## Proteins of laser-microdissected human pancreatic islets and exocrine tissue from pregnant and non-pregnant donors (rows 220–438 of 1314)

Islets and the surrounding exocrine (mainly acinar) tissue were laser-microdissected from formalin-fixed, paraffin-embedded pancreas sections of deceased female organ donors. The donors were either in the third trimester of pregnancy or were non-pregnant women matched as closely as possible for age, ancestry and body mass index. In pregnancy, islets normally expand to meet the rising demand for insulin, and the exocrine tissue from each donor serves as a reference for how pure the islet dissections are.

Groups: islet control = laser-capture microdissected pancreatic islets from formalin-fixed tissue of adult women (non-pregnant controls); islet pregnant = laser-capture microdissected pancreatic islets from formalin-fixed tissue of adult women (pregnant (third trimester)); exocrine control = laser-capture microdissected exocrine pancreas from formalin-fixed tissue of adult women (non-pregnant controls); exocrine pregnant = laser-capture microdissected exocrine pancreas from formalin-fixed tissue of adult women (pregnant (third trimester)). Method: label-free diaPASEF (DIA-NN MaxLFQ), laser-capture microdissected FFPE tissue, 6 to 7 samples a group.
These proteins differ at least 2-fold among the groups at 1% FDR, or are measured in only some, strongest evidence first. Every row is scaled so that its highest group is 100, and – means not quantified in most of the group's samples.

symbol	name	islet control	islet pregnant	exocrine control	exocrine pregnant
SFXN2	Sideroflexin-2	34	26	98	100
PDIA4	Protein disulfide-isomerase A4	27	19	100	93
ITGA6	Integrin alpha-6	35	25	100	89
C1GALT1	Glycoprotein-N-acetylgalactosamine 3-beta-galactosyltransferase 1	86	100	22	18
DNM1	Dynamin-1	95	100	34	29
ASB9	Ankyrin repeat and SOCS box protein 9	100	81	21	19
SYN1	Synapsin-1	76	100	20	24
CBS	Cystathionine beta-synthase	17	8	60	100
CDKN2A	Cyclin-dependent kinase inhibitor 2A	55	100	18	10
PYCR1	Pyrroline-5-carboxylate reductase 1, mitochondrial	27	16	90	100
TMED8	Protein TMED8	77	100	25	27
SSR4	Translocon-associated protein subunit delta	23	21	86	100
ATP6V1H	V-type proton ATPase subunit H	100	96	30	30
RAB39B	Ras-related protein Rab-39B	93	100	27	28
FBP1	Fructose-1,6-bisphosphatase 1	27	23	93	100
CORO7	Coronin-7	100	98	25	28
BCAT1	Branched-chain-amino-acid aminotransferase, cytosolic	23	16	100	95
PPIF	Peptidyl-prolyl cis-trans isomerase F, mitochondrial	23	17	90	100
LGALS2	Galectin-2	24	6	100	95
ALDH1L1	Cytosolic 10-formyltetrahydrofolate dehydrogenase	23	9	90	100
PIK3AP1	Phosphoinositide 3-kinase adapter protein 1	32	20	100	87
ACP3	Prostatic acid phosphatase	100	92	34	7
GGT1	Glutathione hydrolase 1 proenzyme	32	12	61	100
PABPC4	Polyadenylate-binding protein 4	26	20	100	96
NPY	Pro-neuropeptide Y	33	100	9	11
XPNPEP1	Xaa-Pro aminopeptidase 1	25	21	95	100
MAN1C1	Mannosyl-oligosaccharide 1,2-alpha-mannosidase IC	91	100	9	–
EPHX1	Epoxide hydrolase 1	39	15	100	100
TP53BP1	TP53-binding protein 1	91	100	31	32
SSR3	Translocon-associated protein subunit gamma	33	27	92	100
FBP2	Fructose-1,6-bisphosphatase isozyme 2	27	21	90	100
PRDX4	Peroxiredoxin-4	19	22	75	100
SMPD1	Sphingomyelin phosphodiesterase	100	97	28	26
ALDH6A1	Methylmalonate-semialdehyde/malonate-semialdehyde dehydrogenase [acylating], mitochondrial	25	22	88	100
RAB2B	Ras-related protein Rab-2B	99	100	29	27
DOLPP1	Dolichyldiphosphatase 1	39	24	100	97
TRAM1	Translocating chain-associated membrane protein 1	31	22	98	100
B4GALT4	Beta-1,4-galactosyltransferase 4	67	100	25	29
SLC16A10	Monocarboxylate transporter 10	31	17	100	79
VAMP2	Vesicle-associated membrane protein 2	79	100	28	27
CACNA2D1	Voltage-dependent calcium channel subunit alpha-2/delta-1	100	91	28	25
GDI1	Rab GDP dissociation inhibitor alpha	89	100	34	26
PGAP1	GPI inositol-deacylase	83	100	32	48
CRELD1	Protein disulfide isomerase CRELD1	100	93	25	29
ATP6V1B2	V-type proton ATPase subunit B, brain isoform	100	92	35	30
OCLN	Occludin	28	31	100	96
AKR1C3	Aldo-keto reductase family 1 member C3	24	17	100	70
CRAT	Carnitine O-acetyltransferase	26	24	100	88
MPST	3-mercaptopyruvate sulfurtransferase	34	25	94	100
ATP6V1D	V-type proton ATPase subunit D	89	100	31	30
SSR1	Translocon-associated protein subunit alpha	29	24	100	96
HDGFL3	Hepatoma-derived growth factor-related protein 3	92	100	35	28
APBB1	Amyloid beta precursor protein binding family B member 1	94	100	25	25
B2M	Beta-2-microglobulin	46	100	23	19
AFMID	Kynurenine formamidase	23	15	100	73
LAMA2	Laminin subunit alpha-2	31	31	100	90
MAP2	Microtubule-associated protein 2	92	100	30	30
TCIRG1	V-type proton ATPase 116 kDa subunit a 3	25	21	100	82
PALS2	Protein PALS2	98	100	31	30
DOP1B	Protein DOP1B	69	100	26	30
TUBB3	Tubulin beta-3 chain	82	100	28	27
VAT1	Synaptic vesicle membrane protein VAT-1 homolog	89	100	31	27
STXBP4	Syntaxin-binding protein 4	28	34	69	100
ARMCX2	Armadillo repeat-containing X-linked protein 2	92	100	35	40
PLEKHA7	Pleckstrin homology domain-containing family A member 7	35	22	100	91
ATP6V1A	V-type proton ATPase catalytic subunit A	93	100	39	30
SERPINB1	Leukocyte elastase inhibitor	32	25	100	83
BSN	Protein bassoon	98	100	14	–
CHN2	Beta-chimaerin	33	20	93	100
IFRD2	Interferon-related developmental regulator 2	25	21	100	85
PCYOX1L	Prenylcysteine oxidase 1-like	92	100	35	48
ANXA3	Annexin A3	39	19	100	61
RGN	Regucalcin	32	26	100	92
P4HB	Protein disulfide-isomerase	28	24	100	95
TUBB2B	Tubulin beta-2B chain	100	79	22	25
SNAP91	Clathrin coat assembly protein AP180	89	100	14	–
SRM	Spermidine synthase	25	22	90	100
FKBP11	Peptidyl-prolyl cis-trans isomerase FKBP11	22	26	100	92
SERPINA4	Kallistatin	33	27	100	90
GPT	Alanine aminotransferase 1	24	19	89	100
PGAP4	GPI-N-acetylgalactosamine transferase PGAP4	81	100	30	37
RPL35	Large ribosomal subunit protein uL29	30	27	81	100
ATP6V1G1	V-type proton ATPase subunit G 1	97	100	38	30
RPLP2	Large ribosomal subunit protein P2	31	27	100	80
NCAM1	Neural cell adhesion molecule 1	81	100	40	28
PLEKHM2	Pleckstrin homology domain-containing family M member 2	100	96	43	36
CAMK1D	Calcium/calmodulin-dependent protein kinase type 1D	31	27	100	99
TCEAL6	Transcription elongation factor A protein-like 6	80	100	37	29
WDR7	WD repeat-containing protein 7	86	100	38	34
TPD52L1	Tumor protein D53	26	22	100	78
ATP6V1F	V-type proton ATPase subunit F	100	94	38	31
ZCCHC3	Zinc finger CCHC domain-containing protein 3	74	100	27	29
CPD	Carboxypeptidase D	100	100	33	36
COX14	Cytochrome c oxidase assembly protein COX14	89	100	28	39
MKNK1	MAP kinase-interacting serine/threonine-protein kinase 1	27	17	74	100
SEC11C	Signal peptidase complex catalytic subunit SEC11C	27	21	99	100
LSAMP	Limbic system-associated membrane protein	90	100	22	20
GPX3	Glutathione peroxidase 3	43	100	25	21
SDC4	Syndecan-4	40	29	86	100
CACNA2D2	Voltage-dependent calcium channel subunit alpha-2/delta-2	92	100	13	37
HSD3B1	3 beta-hydroxysteroid dehydrogenase/Delta 5-->4-isomerase type 1	100	21	15	17
TOM1L2	TOM1-like protein 2	91	100	34	34
PDZK1	Na(+)/H(+) exchange regulatory cofactor NHE-RF3	76	100	28	30
KRT18	Keratin, type I cytoskeletal 18	35	28	100	96
HMGN5	High mobility group nucleosome-binding domain-containing protein 5	79	100	31	26
YARS1	Tyrosine--tRNA ligase, cytoplasmic	31	25	97	100
PIR	Pirin	97	100	31	40
ROGDI	Protein rogdi homolog	88	100	35	34
GPD2	Glycerol-3-phosphate dehydrogenase, mitochondrial	100	84	32	32
STT3A	Dolichyl-diphosphooligosaccharide--protein glycosyltransferase subunit STT3A	35	28	100	96
RAB27B	Ras-related protein Rab-27B	21	23	100	84
SDK1	Protein sidekick-1	72	100	26	33
RASA4	Ras GTPase-activating protein 4	65	100	24	23
MISP3	Uncharacterized protein MISP3	32	34	95	100
DTNA	Dystrobrevin alpha	33	29	94	100
RPL9	Large ribosomal subunit protein uL6	26	30	89	100
BHLHA15	Class A basic helix-loop-helix protein 15	23	17	100	95
MYEF2	Myelin expression factor 2	96	100	34	35
RAB12	Ras-related protein Rab-12	94	100	33	35
NDRG4	Protein NDRG4	100	99	–	26
MLEC	Malectin	29	29	100	92
EML4	Echinoderm microtubule-associated protein-like 4	31	27	96	100
RAP1GAP2	Rap1 GTPase-activating protein 2	100	98	33	31
RPL38	Large ribosomal subunit protein eL38	34	31	100	90
SORT1	Sortilin	100	100	33	32
CDKN1C	Cyclin-dependent kinase inhibitor 1C	89	100	25	23
SLC1A5	Neutral amino acid transporter B(0)	21	16	100	53
ALG10B	Dol-P-Glc:Glc(2)Man(9)GlcNAc(2)-PP-Dol alpha-1,2-glucosyltransferase	36	28	94	100
CADM1	Cell adhesion molecule 1	91	100	30	29
ABR	Active breakpoint cluster region-related protein	96	100	31	30
ACO1	Cytoplasmic aconitate hydratase	38	28	100	99
TMX4	Thioredoxin-related transmembrane protein 4	79	100	35	36
SEC61B	Protein transport protein Sec61 subunit beta	30	25	100	93
ANO6	Anoctamin-6	31	33	100	97
DAG1	Dystroglycan 1	41	35	100	87
PTK6	Protein-tyrosine kinase 6	27	33	80	100
NBEA	Neurobeachin	93	100	32	33
UTRN	Utrophin	37	28	100	82
NUDT8	Mitochondrial coenzyme A diphosphatase NUDT8	35	27	89	100
SH3BP4	SH3 domain-binding protein 4	46	24	96	100
BTN2A1	Butyrophilin subfamily 2 member A1	96	100	46	32
PACSIN2	Protein kinase C and casein kinase substrate in neurons protein 2	38	32	100	99
CDC42EP1	Cdc42 effector protein 1	42	33	100	98
SPCS2	Signal peptidase complex subunit 2	34	29	84	100
NT5DC2	5'-nucleotidase domain-containing protein 2	100	93	31	36
MAN1A1	Mannosyl-oligosaccharide 1,2-alpha-mannosidase IA	94	100	37	32
GPR39	G-protein coupled receptor 39	25	24	76	100
RPL10A	Large ribosomal subunit protein uL1	31	29	88	100
TMOD3	Tropomodulin-3	44	36	100	76
GSN	Gelsolin	83	100	21	23
ATP6V1E1	V-type proton ATPase subunit E 1	99	100	39	35
RPS27L	Ribosomal protein eS27-like	25	26	87	100
AP3S2	AP-3 complex subunit sigma-2	100	98	35	33
SEC61A1	Protein transport protein Sec61 subunit alpha isoform 1	33	29	99	100
BSG	Basigin	37	35	100	97
SIL1	Nucleotide exchange factor SIL1	87	100	38	34
PRPS1	Ribose-phosphate pyrophosphokinase 1	100	97	37	37
RPL10	Large ribosomal subunit protein uL16	28	29	89	100
PTPRK	Receptor-type tyrosine-protein phosphatase kappa	45	33	100	93
RPL12	Large ribosomal subunit protein uL11	34	30	94	100
GPC4	Glypican-4	36	30	77	100
HDLBP	Vigilin	33	29	82	100
WDR47	WD repeat-containing protein 47	100	90	35	49
SPCS3	Signal peptidase complex subunit 3	30	28	95	100
SLC43A1	Large neutral amino acids transporter small subunit 3	28	21	100	99
MSI2	RNA-binding protein Musashi homolog 2	88	100	48	39
ECHDC1	Ethylmalonyl-CoA decarboxylase	33	31	100	94
ZNF703	Zinc finger protein 703	32	44	77	100
ERO1B	ERO1-like protein beta	98	100	33	38
PRAF2	PRA1 family protein 2	89	100	39	29
STX12	Syntaxin-12	75	100	38	31
PYGL	Glycogen phosphorylase, liver form	33	28	100	79
ANKH	Mineralization regulator ANKH	97	100	31	28
PAPSS2	Bifunctional 3'-phosphoadenosine 5'-phosphosulfate synthase 2	100	93	40	38
RPSA	Small ribosomal subunit protein uS2	33	31	86	100
BAIAP2	BAR/IMD domain-containing adapter protein 2	100	99	38	31
DPYSL2	Dihydropyrimidinase-related protein 2	98	100	37	35
OSTC	Oligosaccharyltransferase complex subunit OSTC	29	27	100	98
DCLK1	Serine/threonine-protein kinase DCLK1	36	27	100	80
PAIP2B	Polyadenylate-binding protein-interacting protein 2B	27	23	100	78
ALDOC	Fructose-bisphosphate aldolase C	100	96	34	30
SHMT1	Serine hydroxymethyltransferase, cytosolic	33	28	100	92
CORO2B	Coronin-2B	78	100	28	30
EFHD2	EF-hand domain-containing protein D2	34	31	96	100
PTGFRN	Prostaglandin F2 receptor negative regulator	32	39	100	96
NPDC1	Neural proliferation differentiation and control protein 1	74	100	18	22
LGALS3	Galectin-3	27	27	87	100
TRIP6	Thyroid receptor-interacting protein 6	41	27	94	100
ABHD15	Protein ABHD15	96	100	36	31
RPS10	Small ribosomal subunit protein eS10	34	30	86	100
ARL3	ADP-ribosylation factor-like protein 3	100	93	36	37
CHCHD2P9/CHCHD2	Putative coiled-coil-helix-coiled-coil-helix domain-containing protein CHCHD2P9, mitochondrial	33	40	100	85
MTARC2	Mitochondrial amidoxime reducing component 2	34	28	90	100
RAB15	Ras-related protein Rab-15	100	97	30	–
DDOST	Dolichyl-diphosphooligosaccharide--protein glycosyltransferase 48 kDa subunit	37	33	100	100
RPS13	Small ribosomal subunit protein uS15	34	30	89	100
CFTR	Cystic fibrosis transmembrane conductance regulator	38	19	94	100
RPL18	Large ribosomal subunit protein eL18	35	31	100	99
SLC8A2	Sodium/calcium exchanger 2	90	100	–	25
GATD1	Glutamine amidotransferase-like class 1 domain-containing protein 1	79	100	39	38
DAB2	Disabled homolog 2	39	30	100	85
QDPR	Dihydropteridine reductase	86	100	37	39
TPPP	Tubulin polymerization-promoting protein	100	89	30	31
DAD1	Dolichyl-diphosphooligosaccharide--protein glycosyltransferase subunit DAD1	40	33	90	100
RPL35A	Large ribosomal subunit protein eL33	31	33	96	100
RPL39/RPL39P5	Large ribosomal subunit protein eL39	35	37	85	100
SYNGR3	Synaptogyrin-3	61	100	23	23
SCAMP1	Secretory carrier-associated membrane protein 1	98	100	39	39
GPC6	Glypican-6	93	100	32	–
RAB4B	Ras-related protein Rab-4B	94	100	46	38
RPL30	Large ribosomal subunit protein eL30	35	31	78	100
PGM3	Phosphoacetylglucosamine mutase	33	31	91	100
RPL14	Large ribosomal subunit protein eL14	32	33	87	100
TENT5A	Terminal nucleotidyltransferase 5A	95	100	35	42
RAPH1	Ras-associated and pleckstrin homology domains-containing protein 1	89	100	45	37
DPAGT1	UDP-N-acetylglucosamine--dolichyl-phosphate N-acetylglucosaminephosphotransferase	35	28	100	97
CDS2	Phosphatidate cytidylyltransferase 2	100	93	43	40
MAP1LC3A	Microtubule-associated protein 1 light chain 3 alpha	100	85	24	–
RPIA	Ribose-5-phosphate isomerase	35	37	87	100